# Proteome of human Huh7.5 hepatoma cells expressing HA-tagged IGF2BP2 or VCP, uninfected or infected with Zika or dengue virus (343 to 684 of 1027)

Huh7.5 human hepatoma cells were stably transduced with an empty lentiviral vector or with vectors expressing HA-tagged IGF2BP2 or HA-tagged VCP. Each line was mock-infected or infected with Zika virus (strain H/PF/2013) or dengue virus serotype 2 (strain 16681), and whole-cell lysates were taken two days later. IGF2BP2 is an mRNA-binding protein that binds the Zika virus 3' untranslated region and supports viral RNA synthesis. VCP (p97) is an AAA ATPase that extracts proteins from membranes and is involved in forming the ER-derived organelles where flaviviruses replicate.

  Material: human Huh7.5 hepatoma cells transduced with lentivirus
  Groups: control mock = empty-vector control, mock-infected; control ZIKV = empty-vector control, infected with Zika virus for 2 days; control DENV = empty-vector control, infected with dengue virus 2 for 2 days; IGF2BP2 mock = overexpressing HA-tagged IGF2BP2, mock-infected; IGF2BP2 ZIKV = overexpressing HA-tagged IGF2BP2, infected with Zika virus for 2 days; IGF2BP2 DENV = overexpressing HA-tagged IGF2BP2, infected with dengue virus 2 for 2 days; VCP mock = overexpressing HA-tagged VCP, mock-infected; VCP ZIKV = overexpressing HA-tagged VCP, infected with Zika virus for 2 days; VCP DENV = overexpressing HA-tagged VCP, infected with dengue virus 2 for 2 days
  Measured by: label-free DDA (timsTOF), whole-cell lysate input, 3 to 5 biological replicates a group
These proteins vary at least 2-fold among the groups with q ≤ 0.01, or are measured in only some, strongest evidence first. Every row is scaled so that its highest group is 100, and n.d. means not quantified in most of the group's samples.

gene_name,control mock,control ZIKV,control DENV,IGF2BP2 mock,IGF2BP2 ZIKV,IGF2BP2 DENV,VCP mock,VCP ZIKV,VCP DENV
CALM3/CALM2/CALM1,37,98,78,48,90,99,52,100,90
LZTFL1,39,61,82,34,62,95,40,65,100
GSDMD,29,43,49,37,61,100,28,61,59
YEATS4,100,41,40,80,33,34,76,36,37
FPGS,100,19,31,66,n.d.,17,63,n.d.,13
NCAPH2,100,37,39,81,42,28,92,44,51
DNAJB14,100,31,n.d.,98,n.d.,n.d.,82,38,n.d.
ZMYM3,100,34,44,78,28,28,75,43,54
NAGA,100,32,40,89,22,25,84,26,27
PHF3,100,37,62,92,27,39,80,30,40
TPM3,44,87,78,51,86,100,55,96,83
CNPY3,100,52,53,89,48,41,95,52,34
LTV1,100,50,90,97,27,77,96,52,93
PIGK,89,75,51,94,82,43,100,67,30
ARID1A,100,53,43,96,35,31,71,41,46
CIP2A,87,56,45,100,56,40,82,54,37
BICD2,74,38,36,100,47,38,68,43,31
ANO10,100,58,30,73,48,19,82,50,47
MACO1,97,54,39,70,29,n.d.,100,24,n.d.
HMGCR,100,n.d.,21,69,n.d.,n.d.,52,n.d.,n.d.
SLC3A2,42,53,100,44,59,97,50,51,86
FDFT1,100,79,42,86,80,42,84,61,26
SEMA4G,100,42,34,74,40,34,100,27,33
POLR2L,33,21,38,46,19,33,100,20,31
CDV3,41,68,83,46,80,100,46,79,93
SEC23B,44,42,84,51,52,77,53,36,100
PHF10,100,55,67,87,53,29,83,70,58
EXTL2,100,38,65,87,41,54,87,43,54
C12orf57,81,33,85,88,45,91,70,46,100
NFXL1,48,36,100,52,45,65,59,38,87
SLC38A2,36,35,100,41,52,91,41,25,87
MOCS2,n.d.,78,59,n.d.,100,82,27,76,78
TBL1X,100,38,53,90,38,n.d.,91,28,32
PEF1,31,73,68,34,82,56,53,100,74
DUSP9,84,56,41,100,71,54,85,53,39
TADA3,100,37,51,89,40,56,95,31,45
PFDN4,48,n.d.,58,40,n.d.,100,46,n.d.,16
NOP14,100,62,58,94,48,43,87,48,34
EP400,92,50,63,100,38,29,83,40,34
MZT2B/MZT2A,99,40,49,100,44,46,100,51,47
FASTKD2,100,39,86,94,40,56,95,31,52
SMAP2,81,38,28,100,41,50,61,32,29
DDX27,54,100,59,40,89,51,53,91,48
CFDP1,85,61,51,100,49,34,78,24,48
ANPEP,41,80,50,50,100,61,43,72,46
SUZ12,96,45,43,82,32,n.d.,100,45,25
ADAM10,96,60,57,98,53,61,100,49,36
SLC1A4,32,61,85,41,100,87,48,54,68
NFKB2,30,38,50,29,100,72,27,58,78
ATP5PF,88,100,43,63,89,30,89,78,37
PARP14,21,42,40,75,100,89,32,41,51
BEND3,100,44,54,78,36,24,89,33,38
PARD3,100,51,40,85,47,30,79,47,45
B4GAT1,93,59,49,100,56,45,85,46,31
NOL10,100,45,38,81,25,43,82,43,30
CPNE3,48,87,74,47,97,51,41,100,94
RBM6,100,87,51,98,n.d.,69,71,33,39
LAMC1,90,85,53,99,68,53,100,69,30
MTHFD2,58,38,100,45,40,78,50,33,78
TMEM165,100,76,40,81,69,49,89,73,39
FKBP11,97,78,49,86,73,37,100,73,48
ADAR,100,50,77,99,39,67,94,50,67
ANAPC2,88,39,53,92,36,66,100,64,61
ANAPC7,100,66,84,91,55,79,86,46,69
PPFIBP1,99,47,58,100,53,63,97,43,64
CIB1,49,94,48,42,77,49,58,100,39
SUPT16H,31,100,42,38,81,47,41,95,55
PGM2L1,n.d.,43,n.d.,21,100,72,n.d.,53,35
PHYH,100,65,37,97,58,36,80,45,28
CASP7,22,46,47,37,100,61,27,50,63
POLG2,100,36,77,63,31,24,56,24,39
NTS,43,n.d.,n.d.,100,n.d.,44,100,n.d.,n.d.
RHOT1,100,35,41,68,23,n.d.,74,31,n.d.
GFPT1,39,49,87,47,73,93,47,72,100
TP53BP2,80,29,100,81,55,81,83,46,97
ERBIN,98,44,47,90,36,38,100,46,41
TMPPE,81,72,37,100,94,43,100,96,52
TAX1BP3,30,76,73,44,84,100,46,92,96
SELENBP1,38,86,82,53,90,85,72,91,100
VRK2,100,37,41,65,29,29,83,33,29
EBP,100,58,63,66,49,26,79,56,48
UBE2K,43,55,51,33,74,100,25,88,84
CMBL,n.d.,41,37,23,100,66,28,43,41
ATP6AP1,85,n.d.,59,84,n.d.,59,100,91,34
MAP1B,25,45,53,59,100,98,35,65,74
NAMPT,44,85,94,44,92,89,45,91,100
P3H1,100,49,53,87,48,53,85,54,38
DDX52,96,55,65,74,42,58,100,39,36
SERPINB6,35,69,75,43,100,86,45,91,82
KDM3B,90,39,55,100,37,46,91,39,53
MICU1,81,31,95,96,43,100,93,74,92
ENTPD5,30,38,30,77,100,92,41,46,30
POLE2,86,n.d.,n.d.,70,29,n.d.,100,n.d.,n.d.
TACC3,92,60,41,96,57,53,100,39,35
UBXN2B,29,56,87,28,73,69,43,82,100
ITGA5,76,69,67,100,80,100,34,42,32
BAG3,22,29,63,42,72,100,39,26,100
BYSL,90,55,92,100,39,93,91,40,79
EIF5,41,85,85,58,91,100,51,73,98
GOLPH3L,35,56,77,45,47,77,38,51,100
CCDC134,98,71,58,83,63,50,100,70,31
ERN1,33,40,100,41,42,64,23,44,50
DHX40,100,32,44,78,29,44,74,25,39
PDCD4,93,21,88,99,35,90,71,44,100
ZFC3H1,97,32,30,100,33,33,80,38,48
PRKAR2B,72,100,84,40,35,51,88,98,93
GTPBP10,100,53,60,84,47,48,88,44,43
CCS,45,84,76,57,89,100,53,84,83
UTP18,100,45,37,97,32,n.d.,89,32,33
CUX1,100,69,58,77,49,26,77,58,35
ANXA3,20,44,71,39,95,100,30,76,84
EPHB4,100,55,66,72,40,35,97,50,41
PI4KA,100,48,66,93,35,49,80,56,56
QPRT,47,67,48,44,67,65,34,100,78
CLTA,26,66,70,47,100,77,50,61,64
FKBP9,96,43,48,100,54,62,98,46,40
NRCAM,78,41,40,100,64,71,87,46,52
GATAD2B,94,52,50,100,51,53,84,47,52
KEAP1,81,n.d.,n.d.,100,40,n.d.,92,33,n.d.
FABP1,40,100,83,33,90,82,51,88,85
PLA2G12B,60,33,38,100,48,42,88,38,34
PSMB5,46,91,67,42,85,90,48,100,94
ST3GAL6,80,71,32,84,55,n.d.,100,40,n.d.
AP1S1,48,91,79,62,100,98,60,91,81
TM9SF1,55,95,100,50,68,85,59,90,83
CHD4,100,59,57,92,47,48,84,59,51
CPT1A,41,83,100,39,57,67,38,62,72
DNAJC25,100,42,51,97,37,26,79,40,40
ADGRG6,91,52,81,91,49,75,100,45,67
ERP27,51,45,25,100,82,50,84,52,41
DUS2,100,43,52,82,49,40,59,31,33
DTD1,50,60,98,57,56,95,39,62,100
NDRG1,38,61,54,54,100,66,44,79,75
RIOX1,100,27,43,97,49,68,65,n.d.,38
UGDH,47,95,94,52,87,93,51,94,100
ADGRL2,100,60,51,78,46,37,90,52,40
SPTLC3,88,58,44,100,46,39,88,45,32
DEGS1,91,33,92,99,n.d.,57,100,33,60
CCDC88A,100,28,n.d.,90,24,n.d.,51,n.d.,n.d.
EPB41L5,100,47,57,88,54,44,100,44,56
GOT1,41,66,75,52,81,100,47,80,88
RBM33,100,54,54,100,55,69,87,49,42
RPL30,42,57,46,24,27,63,20,100,73
NDUFA2,100,48,46,76,35,39,79,46,39
PCSK9,100,n.d.,n.d.,35,n.d.,n.d.,54,n.d.,n.d.
CFL1,43,79,65,49,92,88,41,100,74
RPUSD2,100,47,40,69,21,n.d.,62,49,33
PSMB3,43,87,71,53,95,84,54,100,95
CD81,100,33,27,63,36,26,40,32,21
SBF1,99,42,46,97,61,47,100,66,46
COMMD3,n.d.,38,37,79,41,n.d.,100,20,n.d.
DMAC2,87,36,45,63,n.d.,n.d.,100,32,47
ZC3H11A,100,33,74,85,38,47,89,43,51
CUTA,36,86,87,37,89,89,50,92,100
STX18,100,50,63,88,44,69,98,49,58
BAG2,74,53,53,94,64,48,100,51,53
PREP,40,77,71,41,88,86,47,88,100
GPAT4,100,72,39,86,54,43,92,60,23
MSMO1,93,52,67,80,46,50,100,52,33
PTDSS1,n.d.,97,45,n.d.,83,45,98,100,29
KIF1B,100,36,49,98,57,42,95,47,62
BLTP3B,83,50,41,100,65,35,79,55,40
RPS25,27,79,77,48,78,100,63,81,78
MED14,100,55,50,96,32,38,88,48,47
BLOC1S3,100,n.d.,57,94,67,25,98,81,94
TAF9,90,51,51,92,30,45,100,36,38
CDK5RAP1,100,39,86,89,29,47,95,34,46
HMGCS1,89,48,74,90,48,87,100,59,99
MANEA,68,36,26,56,n.d.,n.d.,64,100,n.d.
PON2,91,43,55,100,50,51,86,50,37
KDM2A,66,41,65,68,23,48,100,30,60
METTL3,95,45,65,100,48,53,84,41,68
SQOR,39,68,100,32,47,85,56,74,91
PFN1,31,84,73,30,91,100,32,89,76
SMARCA4,89,67,48,100,48,39,94,60,54
PSMB6,41,88,74,47,95,75,60,100,85
EIF6,52,83,70,44,75,73,40,100,83
TJP3,64,59,39,49,21,n.d.,100,59,95
RAC3,100,58,54,84,n.d.,n.d.,89,56,42
COQ8A,100,49,51,75,46,58,90,35,32
DTX3L,34,69,81,n.d.,71,74,40,70,100
IFT25,27,59,89,33,73,100,46,70,91
RBM19,100,35,56,81,28,26,92,24,37
HLA-A,94,22,36,100,68,93,75,44,50
SUMF1,78,43,53,100,55,69,100,50,27
MAN1B1,96,45,60,100,56,41,90,43,36
NDUFV1,100,52,61,86,45,35,91,57,46
TAF10,100,47,47,99,48,41,96,n.d.,47
HAX1,100,25,73,83,n.d.,28,95,27,45
QPCTL,95,56,46,100,54,58,85,42,37
PIGS,100,71,58,96,81,55,95,76,42
SPCS2,100,55,62,74,53,49,85,55,61
HPCAL1,55,88,74,42,98,87,63,100,80
DSTN,42,76,83,55,94,81,53,100,97
TEFM,95,65,67,90,59,38,100,81,45
GCLC,36,66,86,40,83,95,37,71,100
MYADM,42,99,100,38,82,90,47,79,66
ISG15,27,32,50,49,100,67,24,39,96
FLNB,37,62,67,56,100,92,44,78,70
DCAF1,57,100,54,60,67,39,77,94,69
GNPDA1,39,67,71,45,97,100,45,78,90
HSPA5,48,58,94,49,53,100,46,51,77
OVCA2,48,72,69,47,70,39,59,70,100
DDX50,100,57,66,94,35,61,84,42,56
IPO8,91,40,59,100,49,62,84,31,50
COX5A,100,58,60,80,42,45,90,53,41
ACSS2,44,91,58,41,100,53,40,76,65
IMP3,48,32,40,55,23,50,100,27,27
CLUH,86,47,56,89,40,52,100,48,58
HEXA,100,57,52,99,62,66,99,45,44
SERPINB1,41,78,84,49,94,100,50,91,85
ASPH,92,67,45,100,76,60,94,62,42
SEC63,35,78,100,27,68,49,60,64,81
SPC24,87,n.d.,n.d.,100,n.d.,38,69,24,n.d.
UBR3,81,35,65,70,27,47,100,n.d.,63
RPS6,38,94,79,35,93,100,57,99,89
CCDC6,30,72,60,60,100,65,61,83,70
DERA,41,84,63,56,100,72,60,84,69
ADNP,100,52,63,82,33,36,90,43,43
TFG,41,77,79,54,92,87,54,93,100
MDN1,94,44,49,100,42,50,89,41,53
IFT27,53,79,92,39,65,79,71,96,100
RFC5,96,66,58,100,70,50,93,61,64
HEXB,100,60,55,89,63,74,66,46,39
CAPN1,42,83,85,51,93,97,57,100,89
NAGLU,100,45,47,72,35,37,69,31,35
DDX19B,47,79,74,49,84,100,46,88,87
RAI14,100,59,62,82,39,71,74,51,61
ANTXR2,88,n.d.,30,100,27,30,97,44,61
TMEM30A,88,33,67,100,55,71,90,63,60
LCP1,36,52,46,90,90,70,80,100,92
LAMB1,92,78,64,84,61,55,100,73,40
TUBGCP4,100,45,52,94,36,40,93,50,78
B3GAT3,100,58,55,89,53,41,97,49,40
MAP4,43,75,82,57,98,100,54,92,98
LRPAP1,92,67,60,90,64,62,100,69,40
RPL35A,48,93,87,52,90,100,58,89,71
NSFL1C,43,72,61,50,87,79,63,100,93
PIGT,97,70,55,100,73,51,100,78,38
IRGQ,36,74,67,49,100,95,49,86,87
SRP19,38,100,n.d.,26,n.d.,91,n.d.,67,83
PHLDB2,97,82,43,100,81,53,84,81,41
PTMA,31,90,82,35,95,84,59,99,100
HSPA2,42,68,68,50,92,100,55,97,83
BDH2,40,87,79,57,90,83,47,79,100
HEATR1,96,100,46,75,68,35,84,75,44
DDX54,100,41,48,76,29,46,80,34,42
CASTOR2,78,29,36,88,29,35,100,36,43
SON,100,38,72,95,n.d.,56,86,41,58
SERPINB9,38,77,71,57,100,97,52,92,91
WDR36,64,100,55,69,70,40,60,79,36
RMND5A,71,47,42,100,50,38,83,46,42
SEC23IP,47,71,75,61,87,100,51,76,86
SLC30A10,29,64,59,57,100,n.d.,n.d.,92,51
SLC39A7,100,50,36,89,27,34,73,34,73
PARVA,36,76,70,46,100,97,42,94,83
WDR12,71,100,58,65,91,53,67,87,46
PRRC2B,96,46,74,100,45,75,85,34,48
ZYX,33,59,61,39,100,78,37,75,78
SLC6A11,100,77,52,61,55,54,47,34,39
ADCY9,100,49,48,82,52,56,72,54,34
GABARAPL2,87,39,61,100,53,67,87,42,70
GCHFR,73,99,84,46,84,73,66,100,88
SLC6A6,93,49,40,58,34,50,100,45,n.d.
NR2F2,100,54,n.d.,69,26,n.d.,76,n.d.,n.d.
ERC1,90,100,47,100,88,54,96,75,46
RAB5B,39,85,80,56,100,83,62,90,77
TOMM7,50,100,68,25,70,65,67,94,55
DICER1,81,60,66,100,73,37,80,50,48
FLNA,41,57,66,58,100,92,39,82,69
DMAP1,100,50,68,98,39,42,77,49,45
CAVIN1,64,43,39,100,100,88,82,61,65
SNRNP27,100,n.d.,53,69,n.d.,30,56,n.d.,52
JPT1,100,77,35,88,71,35,90,62,33
PLAA,36,79,57,50,81,71,51,100,71
RIOX2,100,67,94,81,35,88,90,48,88
NT5C,63,84,76,46,62,48,51,79,100
ENO1,50,93,83,46,81,88,55,96,100
KDM6A,100,31,39,80,50,34,86,27,49
FURIN,81,26,n.d.,70,n.d.,n.d.,100,n.d.,n.d.
PDLIM1,38,70,66,50,100,89,48,93,83
POGLUT3,100,50,46,86,46,45,87,48,36
SDHB,84,92,100,42,66,71,77,83,73
RPL38,26,94,91,45,99,98,56,100,83
FNDC3B,68,44,100,55,36,87,67,36,71
PSMA5,42,84,66,48,95,76,51,100,69
MPV17,53,100,91,34,85,72,60,74,73
RB1,96,62,49,100,46,45,85,38,37
TCF25,70,38,42,100,47,46,82,48,37
PSMA6,55,92,75,49,83,83,45,100,87
AS3MT,84,34,28,100,42,34,61,37,30
PGM3,40,58,75,59,81,100,43,69,82
TBL3,100,96,47,75,72,35,85,73,42
FANCD2,100,49,47,88,40,40,94,45,45
EIF2S2,48,73,82,51,76,92,53,81,100
GGA2,100,n.d.,n.d.,75,n.d.,n.d.,98,36,63
HDHD2,40,79,66,54,100,78,48,75,66
TFB1M,100,52,71,92,51,50,98,43,50
MAOA,100,96,68,67,44,26,60,60,44
P4HA2,80,43,47,100,61,71,84,44,36
PSME1,44,80,94,51,98,100,47,93,91
PPIE,49,96,83,38,100,92,56,100,97
DCUN1D1,37,85,64,49,100,95,41,92,70
PPP1CB,54,70,78,43,71,100,47,73,79
SRPRB,45,62,100,48,56,88,53,54,83
RAB1A,52,90,100,44,90,100,63,94,95
PDLIM7,31,52,60,40,100,80,42,69,76
STAT1,42,58,73,72,99,100,57,88,96
COA4,100,50,67,96,46,73,85,49,40
CNNM3,100,47,73,47,32,45,96,48,60
TLN2,67,42,37,100,68,35,62,43,43
ERH,93,39,59,94,45,81,100,48,83
SMARCA5,100,52,59,83,38,48,84,49,67
SCAMP1,100,62,55,91,60,71,83,54,46
RNF20,92,61,60,100,60,71,92,50,66
SRPK1,100,77,56,99,65,37,98,63,58
PLIN3,49,71,83,56,84,100,56,92,99
RRAGC/RRAGD,50,92,85,64,98,91,67,93,100
PPP3R1,48,73,82,54,76,92,55,74,100
RFC3,100,52,54,79,53,53,79,53,50
AARS1,54,60,88,49,84,100,44,83,91
TPM4,47,81,86,57,99,100,50,95,95
PACSIN3,100,82,55,76,53,43,88,70,50
ARL8A,n.d.,69,64,29,76,100,28,72,44
KANK1,82,72,57,100,53,41,98,54,49
ARMC1,56,95,41,28,78,100,59,93,76
SRP9,48,91,82,44,72,87,61,100,93
ARHGDIA,50,86,69,41,81,83,54,100,93
TRIM2,29,64,74,37,88,59,49,82,100
MTO1,100,38,79,87,37,72,92,39,52
GXYLT1,100,59,56,99,59,60,93,59,46
CLIP1,47,76,82,62,100,96,57,85,100
PDZK1/PDZK1P1,41,63,56,69,100,74,61,82,66
ANLN,81,43,44,97,66,61,100,53,61
DDX31,94,56,82,100,41,48,84,46,51
POLR2J/POLR2J2,100,42,69,84,n.d.,74,92,61,66
VCL,34,68,66,46,86,100,46,82,79
POLR2D,96,56,77,89,45,64,100,55,63
PLS3,43,67,61,63,100,85,43,81,84
RND3,33,n.d.,100,n.d.,n.d.,59,n.d.,n.d.,96
H4C1,34,100,50,38,52,45,42,81,46
CTSC,100,48,52,86,41,44,82,46,38